Protein levels across nine human breast cancer cell lines: T47D, MCF7, MDA-MB-157, CAL51, SUM149PT, HCC1143, BT20, HCC38 and HCC1419 [1-349 of 6991]

Whole-cell proteomes of nine human breast cancer cell lines were compared by isobaric tagging against a common pooled reference. T47D, MCF7 and the HER2-amplified HCC1419 are luminal lines. HCC1143 and BT20 are basal A. MDA-MB-157, CAL51, the inflammatory breast cancer line SUM149PT and HCC38 are basal B.

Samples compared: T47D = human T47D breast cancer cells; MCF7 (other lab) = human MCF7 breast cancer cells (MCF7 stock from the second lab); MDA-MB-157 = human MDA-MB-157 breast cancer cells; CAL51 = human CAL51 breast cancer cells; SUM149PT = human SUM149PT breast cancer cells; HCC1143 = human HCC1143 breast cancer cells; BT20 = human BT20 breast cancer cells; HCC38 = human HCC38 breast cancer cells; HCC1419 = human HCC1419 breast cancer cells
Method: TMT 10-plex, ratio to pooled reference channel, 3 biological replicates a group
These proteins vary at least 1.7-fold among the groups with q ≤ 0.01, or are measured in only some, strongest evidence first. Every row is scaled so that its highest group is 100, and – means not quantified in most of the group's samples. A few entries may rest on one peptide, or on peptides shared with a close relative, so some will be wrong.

gene,T47D,MCF7 (other lab),MDA-MB-157,CAL51,SUM149PT,HCC1143,BT20,HCC38,HCC1419
PSCA,2,3,3,3,3,3,6,5,100
STEAP4,5,5,6,6,100,6,15,7,6
WFDC2,2,2,3,9,100,3,11,5,3
COL3A1,6,7,100,6,13,7,6,6,6
HMGA2,3,4,4,100,5,14,3,4,4
S100P,5,14,4,6,100,13,19,6,57
GFRA1,6,100,7,13,6,7,6,9,6
LCN2,4,5,5,7,100,9,15,5,6
IL1A,5,6,7,7,100,8,13,8,7
SCGN,5,5,5,5,6,6,7,8,100
ELAVL2,4,6,100,4,13,9,6,4,6
ADIRF,25,6,7,5,5,12,7,11,100
S100A2,6,6,8,8,100,77,15,13,8
SERPINB2,5,6,6,8,100,7,14,6,6
COL1A1,6,6,100,5,13,6,6,6,6
IL1B,6,6,7,7,100,8,14,7,8
PGR,100,14,14,7,6,7,7,7,7
GDA,8,8,10,13,100,29,16,10,9
S100A8,8,8,8,9,100,9,16,9,9
ALDH1A1,5,6,6,100,7,15,6,6,13
PNMT,4,4,4,4,4,5,6,5,100
BCAS1,7,8,5,5,5,6,7,7,100
COL14A1,7,8,100,8,14,9,8,8,9
ITGB6,9,9,7,10,12,11,100,50,18
COLEC12,4,6,100,9,11,7,5,6,12
IGF2BP1,8,9,10,100,9,19,14,9,10
SERPINI1,16,6,8,6,6,8,8,11,100
GPC4,12,36,9,100,10,59,28,12,18
UPK1B,7,9,8,100,9,17,9,10,8
FABP3,6,6,9,100,8,16,8,9,8
MUC2,5,6,6,6,6,7,9,8,100
TIMP1,8,31,100,15,28,18,16,25,5
DSG3,8,8,9,9,20,100,10,63,10
SULF2,6,100,28,16,19,20,9,14,9
COL6A2,9,9,100,11,16,24,10,16,10
ALDH1L1,8,8,8,7,9,12,100,13,16
BASP1,8,38,100,11,23,63,10,44,16
LCP1,9,9,9,9,13,14,100,66,15
AHNAK2,13,10,27,12,21,100,13,27,12
UCHL1,8,8,14,8,7,12,8,100,13
VIM,10,12,100,11,18,41,11,19,12
MARCKS,10,19,75,14,47,42,100,58,73
FHL1,8,12,30,12,14,100,13,17,8
ECM1,9,9,11,8,10,21,12,11,100
NRCAM,8,100,8,19,9,10,9,9,18
RGCC,5,6,15,12,6,100,5,16,4
F3,9,9,11,11,67,21,100,64,16
CRB2,4,5,5,100,6,15,5,5,7
DCLK1,8,100,17,15,17,20,10,11,19
TRIM29,8,10,10,11,37,100,14,29,11
ERBB2,10,7,8,8,8,9,11,10,100
VLDLR,8,17,11,100,8,26,21,11,18
NAV2,9,13,15,12,12,23,100,17,17
TMEM119,5,5,100,5,11,6,6,4,5
ASRGL1,9,15,10,100,11,27,12,23,9
TGM2,10,18,10,12,48,17,22,100,14
COL6A1,10,12,100,11,21,19,11,14,10
C3,11,11,14,14,100,15,21,13,13
NCAM1,6,7,6,8,7,100,9,15,8
PYCARD,30,94,11,19,47,16,13,100,31
TP53I3,100,11,22,10,12,13,20,14,11
COL5A2,8,9,100,15,15,9,8,10,9
MGARP,7,11,100,8,15,16,8,65,11
CCN1,12,9,32,36,24,36,60,100,16
FABP5,11,16,23,31,26,100,12,65,16
MAP1B,12,14,100,13,20,65,31,31,14
SATB1,100,10,18,8,9,10,9,10,10
IVL,20,9,9,9,16,13,100,24,15
LIN28A,9,7,6,100,7,14,7,6,8
PRLR,100,17,19,11,9,10,10,11,22
NECAB1,6,100,7,14,6,8,7,8,6
CALB1,8,10,8,100,8,30,9,9,10
IQGAP2,10,10,15,100,12,21,11,11,11
TUBB2B,6,6,100,5,14,8,5,8,6
NES,9,14,11,14,11,100,12,33,12
AKR1B1,11,11,24,14,59,15,100,27,18
MIEN1,14,9,9,9,8,9,10,10,100
EPHX2,100,15,37,17,15,17,11,31,10
ALDH1A3,12,12,12,12,66,45,63,100,29
DUSP4,9,8,6,9,12,7,17,11,100
PADI2,9,10,10,10,10,20,15,29,100
CTHRC1,8,10,100,9,14,10,9,12,9
COL5A1,8,9,100,9,17,10,13,10,9
SPARC,8,10,100,10,16,11,9,11,10
CXCL6,5,5,10,8,100,6,16,12,6
GSTT1,9,29,25,17,16,12,14,25,100
VWA5A,13,8,10,9,9,11,100,10,14
PDCD1LG2,8,8,9,7,30,9,100,78,11
IL36G,7,7,8,8,100,8,17,7,9
IRS2,10,13,14,16,19,100,17,21,12
CDA,11,11,12,11,100,24,17,12,13
TAGLN,11,12,13,100,14,65,35,16,16
ICAM1,10,11,29,19,47,17,100,18,16
CEACAM1,7,7,8,7,7,100,9,24,17
A2ML1,10,9,10,12,100,30,22,13,13
DCDC2,20,34,7,100,8,15,9,8,10
PCOLCE,9,9,100,10,16,10,9,9,9
CAVIN2,9,9,8,24,8,100,11,15,12
GSTP1,10,11,38,100,57,63,14,55,12
OASL,10,12,18,10,14,14,10,100,11
SYTL2,12,100,16,18,14,15,16,15,23
LAMC2,14,14,27,20,100,34,52,27,18
VGLL1,7,4,6,6,8,16,100,8,13
ACADSB,25,22,16,22,13,15,15,16,100
CAV1,12,14,44,23,33,100,38,42,15
IGF2BP3,12,12,49,100,22,41,50,25,15
MRC2,10,11,100,12,18,27,12,23,11
RGS20,10,7,100,34,30,56,29,25,9
IL1RN,6,6,6,7,100,7,16,6,7
WNK4,8,10,8,9,8,11,11,10,100
CAPS,8,9,11,9,9,12,13,11,100
LAMB3,13,15,18,13,100,32,52,34,17
MSN,15,15,36,24,45,100,31,57,18
FASN,25,21,13,15,15,14,15,15,100
BNIPL,100,12,18,8,11,11,10,11,13
HSD17B1,16,9,10,9,10,12,100,10,20
SERPINB5,13,13,13,13,98,100,21,76,16
ALPP,8,9,9,9,12,15,100,10,16
CXCL8,4,4,5,7,100,7,11,6,7
MCTP2,16,8,9,8,100,10,16,15,9
EGFR,13,11,21,15,26,29,100,23,17
FLNC,15,15,95,100,23,25,16,17,16
ITGA11,12,13,100,14,19,14,13,13,13
ABCC2,10,11,10,8,11,11,100,8,16
CKB,15,16,64,100,19,85,18,38,31
TFPI2,6,11,19,100,29,18,30,11,14
HSD17B2,11,10,12,13,100,12,36,12,13
GALNT6,37,38,13,13,28,19,51,24,100
NMES1,9,8,8,8,100,12,13,10,10
STARD10,15,36,11,11,10,11,12,12,100
FMR1NB,5,6,5,6,7,8,100,6,12
EHD2,20,13,54,18,26,100,16,46,17
GBP1,12,8,31,15,28,13,100,47,16
PYROXD2,14,72,100,25,30,15,11,13,13
WWP1,13,19,12,16,14,18,16,21,100
FBP1,26,100,12,16,14,10,11,16,28
TMEM45A,10,9,20,10,100,21,19,19,18
TPM2,11,13,14,100,64,58,18,45,14
MACROD2,23,83,9,30,12,100,14,18,69
BCL2,19,100,22,66,18,12,10,9,46
ART3,5,7,7,6,11,100,7,11,6
INHBA,8,9,13,10,100,13,45,12,12
SLC7A2,7,100,6,19,7,10,6,7,11
TPPP,9,12,21,13,14,21,12,10,100
FCGRT,28,10,19,24,11,31,12,22,100
TUBB2A,13,15,100,15,42,24,16,43,38
KYNU,40,46,18,16,100,14,20,13,15
CLU,100,17,26,15,12,17,15,16,39
TPPP3,6,6,6,6,7,7,9,8,100
SLC16A3,20,13,42,12,100,16,16,31,23
TUBB4A,11,8,100,33,17,41,12,16,15
ITGA4,10,11,35,10,13,21,11,100,14
TM4SF1,2,5,8,13,31,100,12,24,11
LAMA3,13,12,13,14,100,48,22,36,13
TFCP2L1,14,11,15,28,46,100,29,83,13
SARG,10,12,12,13,73,100,19,37,16
PLS3,22,14,28,67,30,51,100,52,31
DAB2,12,10,40,12,22,41,23,18,100
VCAN,12,13,54,100,17,27,15,14,15
EVL,14,100,26,19,11,12,12,12,100
ITGA1,12,11,17,14,100,15,22,14,16
IGFBP7,8,10,92,63,18,100,9,20,12
TRIM2,14,12,15,58,22,38,100,32,34
NCAM2,100,31,25,12,12,13,11,11,18
CAMK2D,13,20,40,100,20,44,38,30,49
ITGB2,10,11,32,16,17,100,13,19,12
TNFAIP2,13,13,29,19,100,17,25,25,17
S100A4,11,7,13,28,11,100,12,15,10
NHSL2,10,11,23,12,12,20,13,14,100
PADI3,100,11,20,11,10,9,24,11,11
UGT1A6,8,9,7,10,8,9,100,14,14
HEPHL1,9,9,11,9,100,12,19,11,10
GUCY1A1,13,13,52,12,16,25,15,14,100
AKR1B10,10,11,11,11,12,14,100,19,19
PRPH,9,10,100,10,18,41,11,20,12
HEATR6,17,100,24,26,16,17,14,17,27
CST6,10,9,10,10,14,14,100,44,16
BPIFB1,5,6,5,5,5,6,8,6,100
SNCA,10,12,100,22,21,69,12,72,12
CADM2,4,5,4,5,5,10,6,6,100
MCAM,12,13,61,17,21,100,17,50,16
SERPINB9,14,22,16,69,100,25,24,61,18
SH3GL2,8,9,11,100,77,20,16,15,14
CRIP2,47,38,24,23,11,20,14,22,100
CARD9,11,11,10,10,12,14,100,10,19
S100A9,7,8,9,10,100,9,18,9,8
SLC7A8,16,5,6,7,5,10,9,6,100
SOX17,8,9,14,100,10,16,8,12,8
ANXA1,16,16,52,31,54,100,26,82,21
SYNC,12,11,100,12,18,11,14,15,14
GALNT7,12,23,15,31,21,26,20,23,100
SERPINB1,15,24,27,21,100,26,29,31,23
GPX7,12,12,45,100,21,23,15,32,14
NDRG4,8,21,8,13,100,16,18,24,12
SNX16,16,17,15,14,14,18,19,21,100
ARHGDIB,17,9,10,23,24,27,18,12,100
CRACR2B,18,15,13,14,11,15,21,13,100
DPP4,9,10,10,12,8,15,11,100,12
PALM3,16,22,9,12,10,14,100,13,19
SOX15,7,7,8,8,100,39,18,11,9
PDLIM4,12,13,12,17,12,87,14,100,19
SH3KBP1,15,18,56,19,100,38,28,32,16
KIF5C,12,20,100,14,32,21,14,15,16
SERPINA3,14,48,15,17,100,28,25,51,18
DDX60,17,16,26,14,39,20,19,100,17
SPRY1,11,9,8,100,8,24,9,10,29
AGR2,75,100,21,47,15,20,16,17,79
CCND1,15,37,14,100,16,45,16,23,25
FSTL1,13,12,100,26,63,19,25,31,15
ACSS1,30,17,28,12,12,17,13,16,100
SNCB,41,12,100,6,16,9,7,7,13
PDGFRB,11,10,100,23,17,12,11,11,14
PLD6,9,13,27,10,16,11,16,13,100
SCIN,92,19,20,100,13,21,14,15,16
SOD2,16,14,26,18,100,31,28,22,23
PRKCA,11,18,100,28,18,22,19,16,13
PPP1R14A,6,9,64,100,13,17,8,14,9
PCDH19,10,9,11,11,12,100,13,18,12
PITPNM1,15,13,17,23,19,24,21,18,100
EPDR1,11,15,36,12,73,42,13,100,15
COL12A1,21,14,100,33,23,25,25,18,15
ALDH2,20,10,24,22,20,14,15,19,100
LUM,7,7,100,8,15,8,12,11,10
ARID3A,16,27,14,100,15,23,21,12,24
TCEA3,100,14,21,23,11,13,13,20,56
UGDH,14,100,21,26,17,18,19,24,92
ADA,16,16,57,20,29,36,27,100,17
CHCHD2,19,13,23,18,19,31,100,21,30
CXCL1,10,10,10,11,100,14,17,15,10
PLAU,9,10,15,11,100,28,16,20,12
AMPH,11,11,100,11,22,13,12,10,10
SLC43A3,13,10,14,13,100,24,19,28,11
PDPN,7,6,6,100,7,18,7,7,5
RAB27B,40,35,21,10,47,19,14,19,100
CPE,15,13,11,9,11,11,11,11,100
CHML,19,16,22,15,20,36,100,39,19
PLAAT3,41,20,24,40,14,22,14,15,100
AKAP12,15,16,47,100,63,65,29,46,18
CMTM3,5,6,100,14,58,25,27,19,6
OLFML2A,15,17,100,9,18,16,10,18,9
TMEM62,26,11,13,15,16,14,19,14,100
CLIC6,100,8,16,8,7,8,8,7,10
IMPA1,23,16,23,18,21,27,17,38,100
GJB3,8,8,9,9,100,41,51,22,9
KIF1A,10,27,22,13,13,100,14,24,14
ATP2A3,20,60,16,15,14,16,17,14,100
PI3,9,8,10,8,100,10,14,11,8
ECHDC1,13,33,39,100,44,36,17,27,30
NNMT,15,15,100,18,90,20,40,17,18
COL17A1,3,5,4,6,5,100,7,22,3
ACSL4,20,16,67,26,71,37,100,65,22
COTL1,18,16,23,29,37,48,100,46,20
EPHA2,14,18,58,22,52,24,28,100,21
PALM2AKAP2,10,9,23,15,27,100,45,26,10
ADD2,14,14,15,16,76,58,32,100,17
HERC5,17,20,48,16,30,36,18,100,21
LGALS1,37,18,100,20,44,92,39,45,20
SLC2A10,11,18,18,8,7,9,12,10,100
FHL2,63,17,32,20,29,52,100,42,26
FMNL1,17,17,41,20,100,35,30,39,16
ITGB4,28,30,18,18,25,100,42,35,20
TLCD2,100,21,57,11,23,18,28,18,11
STRA6,13,13,19,13,100,17,44,39,16
INA,11,12,40,14,43,100,15,22,14
TGFB1,9,17,100,22,42,29,17,16,12
SCD5,14,51,40,53,49,83,100,23,30
COL4A1,13,11,100,59,20,22,21,19,12
PDE3A,13,14,58,100,56,20,16,13,15
BGN,8,9,100,11,17,12,10,22,11
FAS,100,17,36,14,15,21,14,49,11
NPEPL1,31,100,16,33,25,25,24,26,97
EPHA5,7,8,100,8,15,9,11,9,10
TP53,30,15,16,16,38,100,37,55,19
PRPS1,18,24,24,29,20,16,100,35,33
SLC25A6,37,38,100,40,44,21,23,18,28
CACNA2D1,17,13,100,18,33,54,17,28,15
PHLDB2,14,16,37,21,46,55,100,43,25
SLITRK6,13,18,24,12,13,37,14,32,100
STARD3,13,10,11,11,11,12,16,14,100
CPA4,12,11,56,13,19,18,100,19,17
KRT7,23,17,18,17,73,52,100,63,95
TMEM40,18,10,11,10,11,25,100,13,18
SNCG,100,15,22,29,16,18,32,28,27
SLC12A2,14,37,16,22,21,26,16,25,100
CRACR2A,13,30,11,15,11,16,15,21,100
ANK1,15,24,47,100,27,37,17,20,19
PPP1R14C,8,7,9,9,75,100,31,18,9
SERPINB8,12,13,14,18,100,47,22,45,11
HMGCS2,14,10,10,9,10,11,12,11,100
THEM6,18,26,15,14,15,19,23,13,100
CASP10,11,13,16,31,36,20,100,13,16
GSTM3,98,33,37,55,16,18,14,19,100
RBP1,13,13,23,18,100,71,22,19,13
ADGRL2,14,15,31,100,19,35,17,17,20
GYG2,11,14,34,100,13,21,11,11,13
CD109,14,13,60,17,25,100,17,45,15
ACOX3,19,39,27,22,16,15,24,24,100
SPAG1,24,18,19,21,27,33,22,31,100
OLR1,33,10,12,14,100,12,21,10,13
PCMTD2,17,25,11,10,9,10,12,8,100
ETFRF1,100,50,25,43,32,17,26,31,97
PLBD1,12,12,14,100,12,16,34,28,22
ELAPOR1,53,46,16,14,13,15,14,13,100
GPT2,24,23,15,21,27,24,35,31,100
DAPK1,11,12,22,100,26,30,13,14,22
C22orf39,100,44,25,35,17,32,10,18,23
CALD1,17,17,69,82,33,55,100,41,23
RIPOR1,19,14,15,14,22,15,100,23,21
ANPEP,13,14,49,14,32,19,15,100,19
TYMP,17,17,67,19,55,100,23,45,21
MME,13,14,100,14,22,18,16,85,17
CDKN2A,7,9,100,16,20,11,9,9,11
EEIG1,34,41,14,14,13,19,18,13,100
FOLR1,82,17,23,100,15,27,16,17,18
SYNE3,44,19,100,23,28,56,29,29,23
PACSIN1,100,35,22,15,14,35,38,15,33
SGSM3,54,26,22,19,15,20,21,18,100
MB,33,33,14,15,16,52,37,22,100
NT5E,17,30,57,47,26,100,30,47,22
ANXA3,22,24,20,46,100,98,38,42,20
TGFBI,14,15,100,14,37,18,22,48,18
H1-0,54,90,17,33,14,85,38,49,100
RUNX3,8,8,32,10,100,14,16,10,11
TGFB1I1,12,14,100,43,33,38,14,37,16
ATP6V0A4,12,14,13,14,13,37,23,14,100
MYH9,33,23,19,39,51,100,81,47,45
PDCD4,100,23,24,17,21,29,17,16,48
AMACR,14,15,22,12,10,13,24,13,100
KANK4,13,13,46,100,17,24,17,21,18
TKFC,100,49,30,20,18,21,25,23,19
PRODH,23,15,14,100,15,25,15,15,51
ERAP2,25,13,57,14,100,16,21,54,14
CAVIN1,17,17,71,31,48,100,53,61,24
TSPAN31,100,62,41,14,33,25,14,30,34
TENM3,100,18,42,12,24,14,18,12,15
PLA2G4A,34,12,17,13,100,17,21,44,15
CRYM,9,9,10,10,8,9,11,9,100
LONP2,20,22,19,27,31,25,100,31,34
MOCOS,19,34,17,32,100,33,25,76,19
TFF3,10,13,7,9,7,9,10,8,100
BCAT1,14,12,21,100,44,21,14,15,13
INPP1,17,25,100,98,36,53,27,80,35
SLC16A1,19,21,50,46,46,60,88,100,26
DNAJC5,27,34,26,19,35,23,38,21,100
FADS1,32,58,30,96,100,41,23,46,13
SFN,31,36,20,23,74,100,71,46,32
NIBAN1,52,17,40,19,74,27,33,23,100
RPS6KB1,22,100,25,29,17,18,16,19,18
NCALD,7,7,23,7,7,11,9,8,100

The progesterone receptor peaks in T47D, a line known for very high PR expression. The ER-responsive GDNF receptor GFRA1 is highest in MCF7. HCC1419 is highest for PNMT, which lies in the ERBB2 amplicon on 17q12. SUM149PT stands out for inflammatory and secreted proteins: IL1A, IL1B, LCN2, S100A8 and SERPINB2. MDA-MB-157 is highest for the fibrillar collagens COL1A1 and COL3A1.